Title: Proteome of purified mouse liver mitochondria after mitochondrial transcription inhibition on chow or high-fat diet [1-188 of 376]

Male C57BL/6N mice ate chow or a high-fat diet (60% of calories from fat) for eight weeks from four weeks of age. They then received an oral inhibitor of mitochondrial transcription (IMT) or vehicle for four weeks while staying on their diet. Mitochondria were isolated from the livers by differential centrifugation followed by a Percoll density gradient. IMT inhibits POLRMT, the polymerase that transcribes mtDNA, which encodes key respiratory chain subunits and the RNAs of the mitochondrial ribosome.

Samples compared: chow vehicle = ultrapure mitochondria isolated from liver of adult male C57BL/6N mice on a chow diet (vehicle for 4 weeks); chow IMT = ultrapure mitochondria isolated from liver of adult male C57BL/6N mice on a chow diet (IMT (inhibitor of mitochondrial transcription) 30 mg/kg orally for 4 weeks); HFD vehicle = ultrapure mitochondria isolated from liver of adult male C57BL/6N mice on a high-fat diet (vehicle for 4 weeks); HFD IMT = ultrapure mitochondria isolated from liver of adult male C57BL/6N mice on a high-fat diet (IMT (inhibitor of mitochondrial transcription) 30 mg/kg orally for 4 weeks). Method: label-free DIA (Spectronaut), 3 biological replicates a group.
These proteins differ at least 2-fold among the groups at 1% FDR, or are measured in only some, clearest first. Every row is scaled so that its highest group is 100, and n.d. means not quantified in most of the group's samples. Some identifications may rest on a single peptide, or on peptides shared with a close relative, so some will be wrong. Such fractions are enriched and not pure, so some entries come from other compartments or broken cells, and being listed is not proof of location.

Scd1 (Acyl-CoA desaturase 1): chow vehicle = 52, chow IMT = 100, HFD vehicle = 9, HFD IMT = 3
Uqcc3 (Ubiquinol-cytochrome-c reductase complex assembly factor 3): chow vehicle = 38, chow IMT = 4, HFD vehicle = 100, HFD IMT = 7
Mrps18a (Large ribosomal subunit protein mL66): chow vehicle = 100, chow IMT = 9, HFD vehicle = 96, HFD IMT = 7
Mrpl11 (Large ribosomal subunit protein uL11m): chow vehicle = 89, chow IMT = 10, HFD vehicle = 100, HFD IMT = 9
Mrps14 (Small ribosomal subunit protein uS14m): chow vehicle = 100, chow IMT = 9, HFD vehicle = 94, HFD IMT = 5
Cyp3a11 (Cytochrome P450 3A11): chow vehicle = 100, chow IMT = 83, HFD vehicle = 11, HFD IMT = 18
Mrpl19 (Large ribosomal subunit protein bL19m): chow vehicle = 96, chow IMT = 14, HFD vehicle = 100, HFD IMT = 12
Mrpl57 (Large ribosomal subunit protein mL63): chow vehicle = 100, chow IMT = 4, HFD vehicle = 78, HFD IMT = 20
Mrpl3 (Large ribosomal subunit protein uL3m): chow vehicle = 100, chow IMT = 12, HFD vehicle = 98, HFD IMT = 12
Mrps21 (Small ribosomal subunit protein bS21m): chow vehicle = 100, chow IMT = 18, HFD vehicle = 94, HFD IMT = 10
Mrpl17 (Large ribosomal subunit protein bL17m): chow vehicle = 94, chow IMT = 12, HFD vehicle = 100, HFD IMT = 12
Cyp4a10 (Cytochrome P450 4A10): chow vehicle = 10, chow IMT = 24, HFD vehicle = 16, HFD IMT = 100
Mrpl40 (Large ribosomal subunit protein mL40): chow vehicle = 93, chow IMT = 13, HFD vehicle = 100, HFD IMT = 15
Mrpl15 (Large ribosomal subunit protein uL15m): chow vehicle = 100, chow IMT = 13, HFD vehicle = 99, HFD IMT = 16
Acot2 (Acyl-coenzyme A thioesterase 2, mitochondrial): chow vehicle = 10, chow IMT = 37, HFD vehicle = 19, HFD IMT = 100
Mrpl9 (Large ribosomal subunit protein bL9m): chow vehicle = 100, chow IMT = 14, HFD vehicle = 98, HFD IMT = 16
Mrps11 (Small ribosomal subunit protein uS11m): chow vehicle = 100, chow IMT = 12, HFD vehicle = 99, HFD IMT = 16
Mrps9 (Small ribosomal subunit protein uS9m): chow vehicle = 100, chow IMT = 15, HFD vehicle = 98, HFD IMT = 14
Mrpl4 (Large ribosomal subunit protein uL4m): chow vehicle = 100, chow IMT = 20, HFD vehicle = 98, HFD IMT = 14
Cyp4a14 (Cytochrome P450 4A14): chow vehicle = 7, chow IMT = 30, HFD vehicle = 15, HFD IMT = 100
Cox5b (Cytochrome c oxidase subunit 5B, mitochondrial): chow vehicle = 100, chow IMT = 19, HFD vehicle = 93, HFD IMT = 15
Mrpl43 (39S ribosomal protein L43, mitochondrial): chow vehicle = 98, chow IMT = 16, HFD vehicle = 100, HFD IMT = 15
Mrpl41 (Large ribosomal subunit protein mL41): chow vehicle = 100, chow IMT = 18, HFD vehicle = 98, HFD IMT = 16
Mrpl28 (Large ribosomal subunit protein bL28m): chow vehicle = 100, chow IMT = 17, HFD vehicle = 85, HFD IMT = 15
Ptcd3 (Small ribosomal subunit protein mS39): chow vehicle = 100, chow IMT = 19, HFD vehicle = 97, HFD IMT = 16
Mrps7 (Small ribosomal subunit protein uS7m): chow vehicle = 96, chow IMT = 11, HFD vehicle = 100, HFD IMT = 13
Mrps35 (Small ribosomal subunit protein mS35): chow vehicle = 100, chow IMT = 21, HFD vehicle = 89, HFD IMT = 16
Mrps23 (Small ribosomal subunit protein mS23): chow vehicle = 100, chow IMT = 23, HFD vehicle = 96, HFD IMT = 17
Mrps18c (Small ribosomal subunit protein bS18m): chow vehicle = 100, chow IMT = 22, HFD vehicle = 66, HFD IMT = 10
Mrps16 (Small ribosomal subunit protein bS16m): chow vehicle = 92, chow IMT = 22, HFD vehicle = 100, HFD IMT = 16
Fabp5 (Fatty acid-binding protein 5): chow vehicle = 100, chow IMT = 72, HFD vehicle = 11, HFD IMT = 15
Mtco2 (Cytochrome c oxidase subunit 2): chow vehicle = 87, chow IMT = 17, HFD vehicle = 100, HFD IMT = 16
Mrpl46 (Large ribosomal subunit protein mL46): chow vehicle = 90, chow IMT = 16, HFD vehicle = 100, HFD IMT = 17
Gadd45gip1 (Large ribosomal subunit protein mL64): chow vehicle = 100, chow IMT = 16, HFD vehicle = 99, HFD IMT = 17
Mrpl47 (Large ribosomal subunit protein uL29m): chow vehicle = 99, chow IMT = 19, HFD vehicle = 100, HFD IMT = 16
Mrpl39 (Large ribosomal subunit protein mL39): chow vehicle = 94, chow IMT = 16, HFD vehicle = 100, HFD IMT = 17
Mrps15 (Small ribosomal subunit protein uS15m): chow vehicle = 100, chow IMT = 29, HFD vehicle = 82, HFD IMT = 17
Mrpl38 (Large ribosomal subunit protein mL38): chow vehicle = 89, chow IMT = 19, HFD vehicle = 100, HFD IMT = 17
Mrpl18 (Large ribosomal subunit protein uL18m): chow vehicle = 97, chow IMT = 17, HFD vehicle = 100, HFD IMT = 18
Mrpl44 (Large ribosomal subunit protein mL44): chow vehicle = 99, chow IMT = 18, HFD vehicle = 100, HFD IMT = 19
Chchd1 (Small ribosomal subunit protein mS37): chow vehicle = 100, chow IMT = 15, HFD vehicle = 100, HFD IMT = 15
Cox6b1 (Cytochrome c oxidase subunit 6B1): chow vehicle = 93, chow IMT = 17, HFD vehicle = 100, HFD IMT = 18
Acacb (Acetyl-CoA carboxylase 2): chow vehicle = 100, chow IMT = 100, HFD vehicle = 12, HFD IMT = 9
Rbp4 (Retinol-binding protein 4): chow vehicle = 22, chow IMT = 19, HFD vehicle = 91, HFD IMT = 100
Mrpl34 (Large ribosomal subunit protein bL34m): chow vehicle = 97, chow IMT = 15, HFD vehicle = 100, HFD IMT = 24
Vnn1 (Pantetheinase): chow vehicle = 11, chow IMT = 21, HFD vehicle = 40, HFD IMT = 100
Mrpl2 (Large ribosomal subunit protein uL2m): chow vehicle = 100, chow IMT = 25, HFD vehicle = 84, HFD IMT = 17
Mrpl33 (Large ribosomal subunit protein bL33m): chow vehicle = 91, chow IMT = 20, HFD vehicle = 100, HFD IMT = 15
Mrps24 (Small ribosomal subunit protein uS3m): chow vehicle = 100, chow IMT = 27, HFD vehicle = 90, HFD IMT = 13
Mrps22 (Small ribosomal subunit protein mS22): chow vehicle = 91, chow IMT = 24, HFD vehicle = 100, HFD IMT = 20
Gal3st4 (Galactose-3-O-sulfotransferase 4): chow vehicle = 100, chow IMT = 22, HFD vehicle = 91, HFD IMT = 21
Mrps33 (Small ribosomal subunit protein mS33): chow vehicle = 100, chow IMT = 20, HFD vehicle = 99, HFD IMT = 20
Cox7a2 (Cytochrome c oxidase subunit 7A2, mitochondrial): chow vehicle = 93, chow IMT = 21, HFD vehicle = 100, HFD IMT = 22
Dap3 (Small ribosomal subunit protein mS29): chow vehicle = 100, chow IMT = 20, HFD vehicle = 98, HFD IMT = 24
Mrpl50 (Large ribosomal subunit protein mL50): chow vehicle = 100, chow IMT = 21, HFD vehicle = 90, HFD IMT = 23
Mtco1 (Cytochrome c oxidase subunit 1): chow vehicle = 100, chow IMT = 28, HFD vehicle = 70, HFD IMT = 21
Mrpl48 (39S ribosomal protein L48, mitochondrial): chow vehicle = 100, chow IMT = 16, HFD vehicle = 98, HFD IMT = 15
Mrpl55 (Large ribosomal subunit protein mL55): chow vehicle = 100, chow IMT = 17, HFD vehicle = 94, HFD IMT = 11
Mrps2 (Small ribosomal subunit protein uS2m): chow vehicle = 100, chow IMT = 25, HFD vehicle = 95, HFD IMT = 21
Mrpl22 (Large ribosomal subunit protein uL22m): chow vehicle = 88, chow IMT = 14, HFD vehicle = 100, HFD IMT = 21
Mrps10 (Small ribosomal subunit protein uS10m): chow vehicle = 100, chow IMT = 32, HFD vehicle = 88, HFD IMT = 18
Mrpl13 (Large ribosomal subunit protein uL13m): chow vehicle = 100, chow IMT = 20, HFD vehicle = 93, HFD IMT = 23
Mrpl42 (Large ribosomal subunit protein mL42): chow vehicle = 100, chow IMT = 20, HFD vehicle = 74, HFD IMT = 11
Mrpl54 (Large ribosomal subunit protein mL54): chow vehicle = 91, chow IMT = 18, HFD vehicle = 100, HFD IMT = 24
Mrpl16 (Large ribosomal subunit protein uL16m): chow vehicle = 96, chow IMT = 15, HFD vehicle = 100, HFD IMT = 18
Mrpl14 (Large ribosomal subunit protein uL14m): chow vehicle = 100, chow IMT = 23, HFD vehicle = 77, HFD IMT = 14
Acot3 (Acyl-coenzyme A thioesterase 3): chow vehicle = 20, chow IMT = 48, HFD vehicle = 38, HFD IMT = 100
Mrps6 (Small ribosomal subunit protein bS6m): chow vehicle = 100, chow IMT = 25, HFD vehicle = 98, HFD IMT = 21
Lrpprc (Leucine-rich PPR motif-containing protein, mitochondrial): chow vehicle = 100, chow IMT = 22, HFD vehicle = 98, HFD IMT = 22
Ndufa1 (NADH dehydrogenase [ubiquinone] 1 alpha subcomplex subunit 1): chow vehicle = 100, chow IMT = 19, HFD vehicle = 95, HFD IMT = 17
Mrpl30 (Large ribosomal subunit protein uL30m): chow vehicle = 100, chow IMT = 18, HFD vehicle = 95, HFD IMT = 12
Mrps30 (Large ribosomal subunit protein mL65): chow vehicle = 91, chow IMT = 23, HFD vehicle = 100, HFD IMT = 26
Mrps5 (Small ribosomal subunit protein uS5m): chow vehicle = 100, chow IMT = 21, HFD vehicle = 94, HFD IMT = 23
Aurkaip1 (Small ribosomal subunit protein mS38): chow vehicle = 100, chow IMT = 28, HFD vehicle = 100, HFD IMT = 21
Cox6c (Cytochrome c oxidase subunit 6C): chow vehicle = 100, chow IMT = 25, HFD vehicle = 98, HFD IMT = 25
Mrps17 (Small ribosomal subunit protein uS17m): chow vehicle = 100, chow IMT = 26, HFD vehicle = 91, HFD IMT = 20
Mrpl1 (Large ribosomal subunit protein uL1m): chow vehicle = 98, chow IMT = 29, HFD vehicle = 100, HFD IMT = 26
mt-Nd3 (NADH-ubiquinone oxidoreductase chain 3): chow vehicle = 100, chow IMT = 25, HFD vehicle = 90, HFD IMT = 21
Mrps25 (Small ribosomal subunit protein mS25): chow vehicle = 100, chow IMT = 23, HFD vehicle = 98, HFD IMT = 22
Mrpl32 (Large ribosomal subunit protein bL32m): chow vehicle = 98, chow IMT = 20, HFD vehicle = 100, HFD IMT = 22
Cox6a1 (Cytochrome c oxidase subunit 6A1, mitochondrial): chow vehicle = 99, chow IMT = 17, HFD vehicle = 100, HFD IMT = 19
mt-Co3 (Cytochrome c oxidase subunit 3): chow vehicle = 100, chow IMT = 33, HFD vehicle = 87, HFD IMT = 22
Mrps12 (Small ribosomal subunit protein uS12m): chow vehicle = 88, chow IMT = 19, HFD vehicle = 100, HFD IMT = 31
Saraf (Store-operated calcium entry-associated regulatory factor): chow vehicle = 16, chow IMT = 13, HFD vehicle = 96, HFD IMT = 100
Ndufb8 (NADH dehydrogenase [ubiquinone] 1 beta subcomplex subunit 8, mitochondrial): chow vehicle = 100, chow IMT = 24, HFD vehicle = 94, HFD IMT = 22
Mrps26 (Small ribosomal subunit protein mS26): chow vehicle = 88, chow IMT = 24, HFD vehicle = 100, HFD IMT = 20
Slirp (SRA stem-loop-interacting RNA-binding protein, mitochondrial): chow vehicle = 100, chow IMT = 21, HFD vehicle = 93, HFD IMT = 25
Abcd2 (ATP-binding cassette sub-family D member 2): chow vehicle = 16, chow IMT = 39, HFD vehicle = 60, HFD IMT = 100
2310061I04Rik (RIKEN cDNA 2310061I04 gene): chow vehicle = 36, chow IMT = 100, HFD vehicle = 17, HFD IMT = 85
Mrpl53 (Large ribosomal subunit protein mL53): chow vehicle = 96, chow IMT = 25, HFD vehicle = 100, HFD IMT = 30
Mrpl45 (Large ribosomal subunit protein mL45): chow vehicle = 100, chow IMT = 21, HFD vehicle = 90, HFD IMT = 21
Mrpl51 (Large ribosomal subunit protein mL51): chow vehicle = 100, chow IMT = 10, HFD vehicle = 79, HFD IMT = 28
Mrpl35 (Large ribosomal subunit protein bL35m): chow vehicle = 70, chow IMT = n.d., HFD vehicle = 100, HFD IMT = 13
Kyat3 (Kynurenine--oxoglutarate transaminase 3): chow vehicle = 26, chow IMT = 45, HFD vehicle = 59, HFD IMT = 100
Ndufs5 (NADH dehydrogenase [ubiquinone] iron-sulfur protein 5): chow vehicle = 100, chow IMT = 27, HFD vehicle = 91, HFD IMT = 24
Gucy2g (Guanylate cyclase 2G): chow vehicle = 27, chow IMT = 75, HFD vehicle = 44, HFD IMT = 100
Ugt1a5 (UDP-glucuronosyltransferase): chow vehicle = 73, chow IMT = 100, HFD vehicle = 27, HFD IMT = 31
Apoa4 (Apolipoprotein A-IV): chow vehicle = 37, chow IMT = 23, HFD vehicle = 100, HFD IMT = 72
Ndufv3 (NADH dehydrogenase [ubiquinone] flavoprotein 3, mitochondrial): chow vehicle = 100, chow IMT = 28, HFD vehicle = 91, HFD IMT = 19
Cox7c (Cytochrome c oxidase subunit 7C, mitochondrial): chow vehicle = 100, chow IMT = 31, HFD vehicle = 95, HFD IMT = 26
Slc27a1 (Long-chain fatty acid transport protein 1): chow vehicle = 23, chow IMT = 28, HFD vehicle = 37, HFD IMT = 100
Mrpl24 (Large ribosomal subunit protein uL24m): chow vehicle = 100, chow IMT = 28, HFD vehicle = 99, HFD IMT = 26
Cox4i1 (Cytochrome c oxidase subunit 4 isoform 1, mitochondrial): chow vehicle = 87, chow IMT = 29, HFD vehicle = 100, HFD IMT = 29
Nat8f5 (Probable N-acetyltransferase family 8 member 5): chow vehicle = 87, chow IMT = 100, HFD vehicle = 33, HFD IMT = 25
Mrpl23 (Large ribosomal subunit protein uL23m): chow vehicle = 100, chow IMT = 26, HFD vehicle = 100, HFD IMT = 29
Cox5a (Cytochrome c oxidase subunit 5A, mitochondrial): chow vehicle = 97, chow IMT = 32, HFD vehicle = 100, HFD IMT = 29
Mrpl49 (Large ribosomal subunit protein mL49): chow vehicle = 100, chow IMT = 30, HFD vehicle = 95, HFD IMT = 29
Mrps18b (Small ribosomal subunit protein mS40): chow vehicle = 100, chow IMT = 29, HFD vehicle = 88, HFD IMT = 25
Chchd10 (Coiled-coil-helix-coiled-coil-helix domain-containing 10): chow vehicle = 25, chow IMT = 100, HFD vehicle = 22, HFD IMT = 45
Tmem126b (Complex I assembly factor TMEM126B, mitochondrial): chow vehicle = 85, chow IMT = 28, HFD vehicle = 100, HFD IMT = 32
D2hgdh (D-2-hydroxyglutarate dehydrogenase, mitochondrial): chow vehicle = 30, chow IMT = 84, HFD vehicle = 32, HFD IMT = 100
Ndufb6 (NADH dehydrogenase [ubiquinone] 1 beta subcomplex subunit 6): chow vehicle = 100, chow IMT = 32, HFD vehicle = 93, HFD IMT = 25
Mrps27 (Small ribosomal subunit protein mS27): chow vehicle = 90, chow IMT = 31, HFD vehicle = 100, HFD IMT = 27
Coa5 (Cytochrome c oxidase assembly factor 5): chow vehicle = 100, chow IMT = 22, HFD vehicle = 66, HFD IMT = 20
Ndufa13 (NADH dehydrogenase [ubiquinone] 1 alpha subcomplex subunit 13): chow vehicle = 100, chow IMT = 30, HFD vehicle = 98, HFD IMT = 28
Igha (Immunoglobulin heavy constant alpha): chow vehicle = 100, chow IMT = 71, HFD vehicle = 49, HFD IMT = 22
Pisd (Phosphatidylserine decarboxylase proenzyme, mitochondrial): chow vehicle = 31, chow IMT = 93, HFD vehicle = 35, HFD IMT = 100
Ptma (Prothymosin alpha): chow vehicle = 24, chow IMT = 100, HFD vehicle = 25, HFD IMT = 80
Ndufc2 (NADH dehydrogenase [ubiquinone] 1 subunit C2): chow vehicle = 100, chow IMT = 30, HFD vehicle = 90, HFD IMT = 29
Sqle (Squalene monooxygenase): chow vehicle = 56, chow IMT = 90, HFD vehicle = 12, HFD IMT = 100
Spryd4 (SPRY domain-containing protein 4): chow vehicle = 26, chow IMT = 100, HFD vehicle = 31, HFD IMT = 91
Aldh3a2 (Aldehyde dehydrogenase family 3 member A2): chow vehicle = 31, chow IMT = 58, HFD vehicle = 49, HFD IMT = 100
Tpx2 (Targeting protein for Xklp2): chow vehicle = 100, chow IMT = 35, HFD vehicle = 97, HFD IMT = 25
Mrps28 (Small ribosomal subunit protein bS1m): chow vehicle = 98, chow IMT = 31, HFD vehicle = 100, HFD IMT = 31
Crls1 (Cardiolipin synthase (CMP-forming)): chow vehicle = 27, chow IMT = 87, HFD vehicle = 32, HFD IMT = 100
Cpt1b (Carnitine O-palmitoyltransferase 1, muscle isoform): chow vehicle = 13, chow IMT = 21, HFD vehicle = 30, HFD IMT = 100
Alas2 (5-aminolevulinate synthase, erythroid-specific, mitochondrial): chow vehicle = 99, chow IMT = 100, HFD vehicle = 64, HFD IMT = 22
Mrpl58 (Large ribosomal subunit protein mL62): chow vehicle = 100, chow IMT = 29, HFD vehicle = 81, HFD IMT = 29
Mrs2 (Magnesium transporter MRS2 homolog, mitochondrial): chow vehicle = 24, chow IMT = 100, HFD vehicle = 24, HFD IMT = 99
Ndufa4 (Cytochrome c oxidase subunit NDUFA4): chow vehicle = 100, chow IMT = 33, HFD vehicle = 98, HFD IMT = 34
Rps29 (Small ribosomal subunit protein uS14): chow vehicle = 29, chow IMT = 12, HFD vehicle = 100, HFD IMT = 32
Pth2 (Tuberoinfundibular peptide of 39 residues): chow vehicle = 95, chow IMT = 39, HFD vehicle = 100, HFD IMT = 33
Mrps31 (Small ribosomal subunit protein mS31): chow vehicle = 100, chow IMT = 31, HFD vehicle = 100, HFD IMT = 33
Mup14 (Major urinary protein 14): chow vehicle = 100, chow IMT = 53, HFD vehicle = 31, HFD IMT = 17
Ndufa12 (NADH dehydrogenase [ubiquinone] 1 alpha subcomplex subunit 12): chow vehicle = 96, chow IMT = 34, HFD vehicle = 100, HFD IMT = 31
Sqor (Sulfide:quinone oxidoreductase, mitochondrial): chow vehicle = 30, chow IMT = 96, HFD vehicle = 33, HFD IMT = 100
Chchd6 (MICOS complex subunit Mic25): chow vehicle = 28, chow IMT = 74, HFD vehicle = 34, HFD IMT = 100
Gm4952 (Glycine N-acyltransferase-like protein): chow vehicle = 29, chow IMT = 64, HFD vehicle = 43, HFD IMT = 100
Acot4 (Peroxisomal succinyl-coenzyme A thioesterase): chow vehicle = 29, chow IMT = 54, HFD vehicle = 55, HFD IMT = 100
Ndufv2 (NADH dehydrogenase [ubiquinone] flavoprotein 2, mitochondrial): chow vehicle = 100, chow IMT = 28, HFD vehicle = 99, HFD IMT = 28
Mpc2 (Mitochondrial pyruvate carrier 2): chow vehicle = 38, chow IMT = 100, HFD vehicle = 35, HFD IMT = 89
Ndufb1 (NADH dehydrogenase [ubiquinone] 1 beta subcomplex subunit 1): chow vehicle = 100, chow IMT = 29, HFD vehicle = 91, HFD IMT = 24
Cox15 (Heme A synthase COX15): chow vehicle = 34, chow IMT = 94, HFD vehicle = 38, HFD IMT = 100
Gtpbp3 (5-taurinomethyluridine-[tRNA] synthase subunit GTPB3, mitochondrial): chow vehicle = 16, chow IMT = 100, HFD vehicle = n.d., HFD IMT = n.d.
Ndufs1 (NADH-ubiquinone oxidoreductase 75 kDa subunit, mitochondrial): chow vehicle = 98, chow IMT = 32, HFD vehicle = 100, HFD IMT = 32
Tmem97 (Sigma intracellular receptor 2): chow vehicle = 92, chow IMT = 100, HFD vehicle = 18, HFD IMT = 70
Ndufb4 (NADH dehydrogenase [ubiquinone] 1 beta subcomplex subunit 4): chow vehicle = 100, chow IMT = 33, HFD vehicle = 95, HFD IMT = 30
Tfam (Transcription factor A, mitochondrial): chow vehicle = 85, chow IMT = 32, HFD vehicle = 100, HFD IMT = 37
Ndufb7 (NADH dehydrogenase [ubiquinone] 1 beta subcomplex subunit 7): chow vehicle = 100, chow IMT = 31, HFD vehicle = 90, HFD IMT = 30
Ndufa6 (NADH dehydrogenase [ubiquinone] 1 alpha subcomplex subunit 6): chow vehicle = 98, chow IMT = 37, HFD vehicle = 100, HFD IMT = 32
Uqcrc2 (Cytochrome b-c1 complex subunit 2, mitochondrial): chow vehicle = 100, chow IMT = 35, HFD vehicle = 84, HFD IMT = 38
Ndufs4 (NADH dehydrogenase [ubiquinone] iron-sulfur protein 4, mitochondrial): chow vehicle = 100, chow IMT = 33, HFD vehicle = 89, HFD IMT = 30
Uqcrb (Cytochrome b-c1 complex subunit 7): chow vehicle = 100, chow IMT = 30, HFD vehicle = 87, HFD IMT = 38
Ndufa7 (NADH dehydrogenase [ubiquinone] 1 alpha subcomplex subunit 7): chow vehicle = 100, chow IMT = 33, HFD vehicle = 91, HFD IMT = 30
Ndufa10 (NADH dehydrogenase [ubiquinone] 1 alpha subcomplex subunit 10, mitochondrial): chow vehicle = 100, chow IMT = 30, HFD vehicle = 98, HFD IMT = 30
Ndufb9 (NADH dehydrogenase [ubiquinone] 1 beta subcomplex subunit 9): chow vehicle = 99, chow IMT = 34, HFD vehicle = 100, HFD IMT = 32
Apoe (Apolipoprotein E): chow vehicle = 41, chow IMT = 30, HFD vehicle = 100, HFD IMT = 57
Thrsp (Thyroid hormone-inducible hepatic protein): chow vehicle = 65, chow IMT = 100, HFD vehicle = 48, HFD IMT = 15
Uqcrq (Cytochrome b-c1 complex subunit 8): chow vehicle = 100, chow IMT = 36, HFD vehicle = 97, HFD IMT = 44
Ndufs6 (NADH dehydrogenase [ubiquinone] iron-sulfur protein 6, mitochondrial): chow vehicle = 98, chow IMT = 31, HFD vehicle = 100, HFD IMT = 36
Ndufb3 (NADH dehydrogenase [ubiquinone] 1 beta subcomplex subunit 3): chow vehicle = 100, chow IMT = 38, HFD vehicle = 88, HFD IMT = 32
Idi1 (Isopentenyl-diphosphate Delta-isomerase 1): chow vehicle = 45, chow IMT = 69, HFD vehicle = 29, HFD IMT = 100
Gm2a (Ganglioside GM2 activator): chow vehicle = 100, chow IMT = 100, HFD vehicle = 63, HFD IMT = 32
Ndufv1 (NADH dehydrogenase [ubiquinone] flavoprotein 1, mitochondrial): chow vehicle = 100, chow IMT = 32, HFD vehicle = 97, HFD IMT = 33
Micu2 (Calcium uptake protein 2, mitochondrial): chow vehicle = 35, chow IMT = 100, HFD vehicle = 28, HFD IMT = 65
Elovl5 (Very long chain fatty acid elongase 5): chow vehicle = 48, chow IMT = 100, HFD vehicle = 29, HFD IMT = 52
Uqcrc1 (Cytochrome b-c1 complex subunit 1, mitochondrial): chow vehicle = 100, chow IMT = 35, HFD vehicle = 95, HFD IMT = 43
Hars2 (Histidine--tRNA ligase, mitochondrial): chow vehicle = 42, chow IMT = 100, HFD vehicle = 35, HFD IMT = 98
Mrpl21 (Large ribosomal subunit protein bL21m): chow vehicle = 91, chow IMT = 29, HFD vehicle = 100, HFD IMT = 35
Mup20 (Major urinary protein 20): chow vehicle = 100, chow IMT = 41, HFD vehicle = 62, HFD IMT = 28
Crat (Carnitine O-acetyltransferase): chow vehicle = 40, chow IMT = 76, HFD vehicle = 54, HFD IMT = 100
Mrpl37 (Large ribosomal subunit protein mL37): chow vehicle = 100, chow IMT = 39, HFD vehicle = 96, HFD IMT = 37
Tmem14c (Transmembrane protein 14C): chow vehicle = 42, chow IMT = 100, HFD vehicle = 36, HFD IMT = 58
Alas1 (5-aminolevulinate synthase, non-specific, mitochondrial): chow vehicle = 27, chow IMT = 65, HFD vehicle = 57, HFD IMT = 100
Pik3c2a (Phosphatidylinositol 4-phosphate 3-kinase C2 domain-containing subunit alpha): chow vehicle = 33, chow IMT = 28, HFD vehicle = 56, HFD IMT = 100
Trim14 (Tripartite motif-containing protein 14): chow vehicle = 39, chow IMT = 23, HFD vehicle = 100, HFD IMT = 84
Sec11c (Signal peptidase complex catalytic subunit SEC11C): chow vehicle = 100, chow IMT = 57, HFD vehicle = 63, HFD IMT = 24
Mrps34 (Small ribosomal subunit protein mS34): chow vehicle = 100, chow IMT = 48, HFD vehicle = 94, HFD IMT = 42
Cmbl (Carboxymethylenebutenolidase homolog): chow vehicle = 32, chow IMT = 47, HFD vehicle = 75, HFD IMT = 100
Dhcr24 (Delta(24)-sterol reductase): chow vehicle = 83, chow IMT = 100, HFD vehicle = 40, HFD IMT = 66
Ap1m2 (AP-1 complex subunit mu-2): chow vehicle = 80, chow IMT = 39, HFD vehicle = 100, HFD IMT = 34
Cyp7a1 (Cytochrome P450 7A1): chow vehicle = 57, chow IMT = 100, HFD vehicle = 30, HFD IMT = 39
Sec14l4 (SEC14-like protein 4): chow vehicle = 96, chow IMT = 35, HFD vehicle = 100, HFD IMT = 40
Vwa8 (von Willebrand factor A domain-containing protein 8): chow vehicle = 36, chow IMT = 56, HFD vehicle = 55, HFD IMT = 100
Rtn4 (Reticulon-4): chow vehicle = 32, chow IMT = 49, HFD vehicle = 66, HFD IMT = 100
Cyp4a12b (Cytochrome P450 4A12B): chow vehicle = 100, chow IMT = 93, HFD vehicle = 22, HFD IMT = 87
Uqcrfs1 (Cytochrome b-c1 complex subunit Rieske, mitochondrial): chow vehicle = 100, chow IMT = 38, HFD vehicle = 81, HFD IMT = 44
Acss3 (Acyl-CoA synthetase short-chain family member 3, mitochondrial): chow vehicle = 34, chow IMT = 81, HFD vehicle = 49, HFD IMT = 100

Many subunits of the mitochondrial ribosome and Cox5b fall sharply in IMT-treated mitochondria under both diets, as expected when less mitochondrial rRNA is made. Fatty acid metabolism enzymes such as Cyp4a10, Cyp4a14, Acot2 and Decr1 are highest in IMT-treated high-fat-diet mice. Scd1 and Cyp3a11 are lower on the high-fat diet. Even after gradient purification the fraction carries some non-mitochondrial material, and its amount, histones included, varies between preparations.